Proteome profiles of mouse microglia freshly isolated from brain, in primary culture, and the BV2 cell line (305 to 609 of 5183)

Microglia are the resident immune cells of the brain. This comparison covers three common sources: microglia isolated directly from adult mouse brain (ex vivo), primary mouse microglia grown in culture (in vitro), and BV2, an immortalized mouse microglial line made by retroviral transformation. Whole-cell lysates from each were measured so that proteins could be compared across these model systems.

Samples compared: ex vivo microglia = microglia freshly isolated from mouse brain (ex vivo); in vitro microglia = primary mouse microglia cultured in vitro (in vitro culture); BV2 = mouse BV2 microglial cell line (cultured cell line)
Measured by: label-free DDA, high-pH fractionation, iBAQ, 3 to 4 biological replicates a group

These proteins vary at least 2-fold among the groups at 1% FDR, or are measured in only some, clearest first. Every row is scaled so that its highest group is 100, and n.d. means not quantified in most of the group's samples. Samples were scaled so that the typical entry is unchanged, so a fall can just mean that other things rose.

symbol	accession	ex vivo microglia	in vitro microglia	BV2
Itgb5	O70309	44	100	4
Recql5	Q8VID5	10	1	100
Ppp3r1	Q63810	91	3	100
Lage3	Q9CR70	100	3	24
Tcp11l2	Q8K1H7	1	n.d.	100
Dcaf1	Q80TR8	100	4	60
Atp1b2	P14231	100	2	n.d.
St3gal6	Q8VIB3	100	3	n.d.
H2-D1	P01899	8	100	25
Kat6a	Q8BZ21	100	3	4
Mroh1	E0CZ22	<1	100	92
Kctd18	E0CZ26	100	n.d.	2
Polr2j	O08740	100	3	44
Znf276	Q8CE64	100	2	8
Erh	P84089	100	3	20
Mcm4	P49717	6	3	100
Cyba	Q61462	4	100	56
Macroh2a1	Q9QZQ8	100	25	4
Aldoc	P05063	100	6	70
Ttf2	Q5NC05	3	16	100
Znf691	Q3TDE8	100	3	n.d.
Znf512	Q69Z99	100	10	4
Snx8	Q8CFD4	3	37	100
Neu1	O35657	5	21	100
Bach1	P97302	100	4	4
Gmeb1	Q9JL60	100	6	4
Mthfr	Q9WU20	3	100	10
Rhbdf2	Q80WQ6	1	100	20
Pag1	Q3U1F9	96	100	5
Xrcc5	P27641	100	6	61
Cox5a	P12787	50	1	100
Ptgs2	Q05769	2	100	2
Akna	Q80VW7	100	2	63
Capg	P24452	6	100	65
Cdkn2aip	Q8BI72	100	13	5
Cirbp	P60824	100	14	2
Lbr	Q3U9G9	100	13	4
Snx18	Q91ZR2	100	98	7
Aldh6a1	Q9EQ20	100	27	6
Lpin2	Q99PI5	<1	100	n.d.
Nrf1	Q9WU00	100	15	5
Card6	E9PWH2	100	1	10
Elf2	Q9JHC9	100	4	6
Clic6	Q8BHB9	100	56	1
Lig1	P37913	17	3	100
Znf219	Q6IQX8	100	n.d.	3
H1-5	P43276	100	28	4
Mobp	Q9D2P8	100	2	n.d.
Nek7	Q9ES74	100	54	7
Wasf2	Q8BH43	100	58	7
Tep1	P97499	1	82	100
Triobp	Q99KW3	4	100	38
Snx7	Q9CY18	5	71	100
H2-K1	P01901	5	100	36
Ttf1	Q62187	100	2	40
Rpe	Q8VEE0	14	2	100
Sp2	Q9D2H6	100	5	2
Haus6	Q6NV99	18	2	100
Ggh	Q9Z0L8	3	100	2
Frmd4a	Q8BIE6	100	73	4
Tenm4	Q3UHK6	100	n.d.	<1
Bod1l	E9Q6J5	100	5	14
Numa1	E9Q7G0	100	16	6
Rbl2	Q64700	100	4	3
Fgd2	Q8BY35	100	12	6
Naa20	P61600	3	20	100
Htatip2	Q9Z2G9	6	79	100
Cic	Q924A2	100	10	4
Itgax	Q9QXH4	<1	58	100
Pmf1	Q9CPV5	2	n.d.	100
Dut	Q9CQ43	<1	3	100
Adam9	Q61072	4	100	49
Stag1	Q9D3E6	100	13	5
Parva	Q9EPC1	25	100	<1
Pola2	P33611	8	3	100
Hist1h2af/Hist1h2ap/Hist1h2ao/…	Q8CGP5	100	46	6
Kdm5c	P41230	100	2	72
Mef2c	Q8CFN5	100	3	2
Slc4a8	Q8JZR6	n.d.	100	<1
Anxa1	P10107	<1	68	100
Smc2	Q8CG48	5	3	100
Pcolce	Q61398	n.d.	100	1
Akr1c13	Q8VC28	11	100	2
Ddx54	Q8K4L0	61	<1	100
Trmt10c	Q3UFY8	4	16	100
Cntn1	P12960	65	100	2
Man2b2	O54782	6	100	19
Rab39a	Q8BHD0	100	38	2
Ptbp2	Q91Z31	100	3	18
Orc3	Q9JK30	32	2	100
Ets1	P27577	100	n.d.	2
Cyrib	Q921M7	100	41	8
Rnasel	Q05921	4	48	100
C1qb	P14106	80	100	7
Ripk3	Q9QZL0	5	57	100
Sipa1l2	Q80TE4	49	100	4
Kcnab2	P62482	3	82	100
Prdm2	A2A7B5	100	2	6
Mars2	Q499X9	2	4	100
Mcm5	P49718	6	4	100
Pnisr	A2AJT4	100	5	9
Fblim1	Q71FD7	4	23	100
Trim3	Q9R1R2	100	42	5
Crocc	Q8CJ40	100	27	1
Nmt2	O70311	3	20	100
Tubb4a	Q9D6F9	100	3	n.d.
Alas1	Q8VC19	2	100	73
H3c2/H3c1	P84228	100	44	6
Cryba4	Q9JJV0	100	3	n.d.
Atp6v1d	P57746	9	74	100
Thap11	Q9JJD0	100	14	5
Srsf9	Q9D0B0	100	14	6
S100a10	P08207	3	1	100
Nt5dc3	Q3UHB1	2	40	100
Anpep	P97449	n.d.	2	100
Ciz1	Q8VEH2	100	3	35
Irak2	Q8CFA1	22	100	2
Sall3	Q62255	100	2	n.d.
Tbc1d1	Q60949	1	100	28
Uchl3/Uchl4	Q9JKB1	42	1	100
Mapk3	Q63844	87	100	9
Adi1	Q99JT9	12	<1	100
Nrbf2	Q8VCQ3	4	100	75
Terf2ip	Q91VL8	100	7	6
Mcm7	Q61881	7	5	100
Pik3ap1	Q9EQ32	42	100	4
Mettl13	Q91YR5	4	13	100
Naaa	Q9D7V9	100	30	3
Cd151	O35566	9	100	<1
Aldh5a1	Q8BWF0	100	4	4
Mtss1	Q8R1S4	4	42	100
Cd48	P18181	2	100	10
Arhgap22	Q8BL80	29	100	5
Gpt	Q8QZR5	2	n.d.	100
Dhfr	P00375	4	6	100
Dhx58	Q99J87	3	100	3
Ptpn12	P35831	6	100	78
Ncapg2	Q6DFV1	4	2	100
Noc3l	Q8VI84	36	5	100
Epb41l1	Q9Z2H5	3	3	100
Pdcd11	Q6NS46	30	6	100
Cwf19l2	Q8BG79	100	2	13
Tal1	P22091	100	n.d.	4
Akap1	O08715	1	1	100
Tmem201	A2A8U2	100	18	3
Gtf2i	Q9ESZ8	100	9	16
Wdr91	Q7TMQ7	8	56	100
Extl3	Q9WVL6	100	55	4
Pnp	P23492	100	83	8
Fhl1	P97447	100	82	6
Nfic	P70255	100	14	4
Mcm6	P97311	8	5	100
Cbr2	P08074	4	100	10
Cox6a1	P43024	3	8	100
Gga2	Q6P5E6	<1	41	100
Fam76b	Q80XP8	100	19	5
Crip2	Q9DCT8	100	87	2
Rrm2	P11157	n.d.	2	100
Mrpl4	Q9DCU6	6	53	100
Flna	Q8BTM8	8	100	38
Ptgfrn	Q9WV91	39	100	<1
Hmgn3	Q9DCB1	100	5	n.d.
Lss	Q8BLN5	4	55	100
Tgfb1	P04202	8	100	6
Ncoa2	Q61026	100	3	11
Tpd52	Q62393	13	100	9
Gpatch1	Q9DBM1	100	4	36
Cyfip1	Q7TMB8	100	66	9
Naglu	O88325	7	100	12
Stat1	P42225	11	100	8
Aamdc	Q8R0P4	100	14	4
Colgalt1	Q8K297	9	100	89
Nxn	P97346	1	45	100
Esf1	Q3V1V3	19	4	100
Pmvk	Q9D1G2	3	25	100
Gusb	P12265	7	100	26
Rsbn1	Q80T69	100	6	21
Timm9	Q9WV98	7	n.d.	100
Bin1	O08539	100	55	8
Arid4a	F8VPQ2	100	4	6
Mov10	P23249	7	48	100
Pias4	Q9JM05	100	3	56
Znf629	Q6A085	100	3	n.d.
Ripor1	Q68FE6	2	30	100
Il6st	Q00560	100	11	2
Rnaseh2b	Q80ZV0	57	6	100
Atp8a1	P70704	43	100	7
Nars2	Q8BGV0	1	15	100
Atp1a3	Q6PIC6	100	10	7
Lcn2	P11672	2	100	n.d.
Pld3	O35405	29	100	7
Dock2	Q8C3J5	100	59	10
Nthl1	O35980	100	n.d.	4
Mphosph10	Q810V0	23	6	100
Mrps10	Q80ZK0	1	40	100
Pafah2	Q8VDG7	3	49	100
Lgals9	O08573	100	70	7
Ptpro	E9Q612	32	100	2
Aldh1a1	P24549	100	3	n.d.
Deptor	Q570Y9	18	3	100
Nkrf	Q8BY02	16	1	100
Shprh	Q7TPQ3	100	3	9
Tns1	E9Q0S6	86	100	7
Sdcbp	O08992	7	100	24
Chd2	E9PZM4	41	100	1
Q3TTL0	Q3TTL0	100	4	14
Gle1	Q8R322	100	3	70
Taf1	Q80UV9	100	3	10
Nbea	Q9EPN1	2	100	4
Wdr4	Q9EP82	24	2	100
Igf2bp2	Q5SF07	n.d.	5	100
Tppp	Q7TQD2	100	5	n.d.
H2az2/H2az1	Q3THW5	100	22	5
Pithd1	Q8BWR2	100	21	7
Samd1	D3YXK1	100	9	3
Cebpz	P53569	33	6	100
Znf451	Q8C0P7	100	4	8
Coq9	Q8K1Z0	36	3	100
Cebpa	P53566	85	100	3
Asf1b	Q9DAP7	2	n.d.	100
Bms1	Q6PGF5	32	4	100
Nr2c1	Q505F1	100	9	5
Mcm3	P25206	9	5	100
H4c1	P62806	100	55	6
Sowahc	Q8C0J6	26	100	4
Mrpl44	Q9CY73	4	21	100
Klhl36	Q8R124	100	n.d.	3
Zmym4	A2A791	100	4	16
Myo9b	Q9QY06	8	100	22
Nckap1l	Q8K1X4	100	76	10
Jmjd1c	Q69ZK6	100	5	13
Ncor2	Q9WU42	100	15	6
Ski	Q60698	100	n.d.	2
Trim2	Q9ESN6	100	n.d.	2
Hexa	P29416	9	100	10
Mthfd2	P18155	1	15	100
Cep350	E9Q309	100	3	19
Isg15	Q64339	11	100	3
Adcy7	P51829	5	100	14
Uba7	Q9DBK7	76	100	7
Gatad1	Q920S3	100	13	5
Cd22	P35329	2	100	21
Zfp62	Q8C827	100	12	4
Timp3	P39876	3	100	n.d.
Aacs	Q9D2R0	5	65	100
Ing3	Q8VEK6	100	n.d.	5
Lrrc8d	Q8BGR2	4	100	33
B4galnt1	Q09200	6	16	100
Tbl3	Q8C4J7	36	7	100
Ophn1	Q99J31	36	100	6
Urb1	Q571H0	61	3	100
Epb41l2	O70318	94	100	11
Qki	Q9QYS9	100	40	9
Tbc1d8	Q9Z1A9	2	100	n.d.
Mkln1	O89050	8	100	15
Glb1	P23780	10	100	32
Sparcl1	P70663	100	2	n.d.
Impdh2	P24547	9	15	100
Trmt61a	Q80XC2	100	8	75
Mrc2	Q64449	10	100	2
Ahnak2	Q3URZ6	n.d.	7	100
Rps6ka4	Q9Z2B9	100	16	6
Zfp41	Q02526	100	n.d.	3
Atp6v1f	Q9D1K2	9	2	100
Irf9	Q61179	100	20	4
Tex30	Q3TUU5	4	n.d.	100
Mrpl38	Q8K2M0	5	37	100
Ccnh	Q61458	27	5	100
Hhex	P43120	100	n.d.	4
Il1rap	Q61730	4	100	40
Hnrnpul2	Q00PI9	100	25	9
Dek	Q7TNV0	100	13	11
Ank1	Q02357	100	n.d.	3
Nfu1	Q9QZ23	20	4	100
Atxn1	P54254	100	52	4
Wiz	O88286	100	5	21
Ifit3	Q64345	4	100	n.d.
Bdh2	Q8JZV9	3	n.d.	100
Rb1	P13405	100	5	7
Camk2b	P28652	28	100	2
Dido1	Q8C9B9	100	7	13
Nucks1	Q80XU3	100	10	4
Mtrr	Q8C1A3	2	4	100
Ubn1	Q4G0F8	100	n.d.	2
Znf592	Q8BHZ4	100	4	9
Poll	Q9QXE2	100	1	8
Gnao1	P18872	100	2	11
Bag2	Q91YN9	2	2	100
Mrpl53	Q9D1H8	5	26	100
Morc2a	Q69ZX6	100	6	31
Xrcc6	P23475	100	9	75
Rprd1a	Q8VDS4	100	7	19
Terf1	P70371	100	6	4
Pygl	Q9ET01	7	100	n.d.
Slc29a3	Q99P65	100	94	7
Znf740	Q6NZQ6	100	4	n.d.
Fam98c	E9PYD1	100	77	5
Tspan13	Q9D8C2	100	48	3
Tifab	Q8JZM6	100	18	3
Ndufa3	Q9CQ91	20	5	100
Vrk3	Q8K3G5	100	10	8
Kansl3	A2RSY1	100	5	11
Gas7	Q60780	3	7	100
Sh3bgrl2	Q8BG73	3	40	100
Lama5	Q61001	2	100	n.d.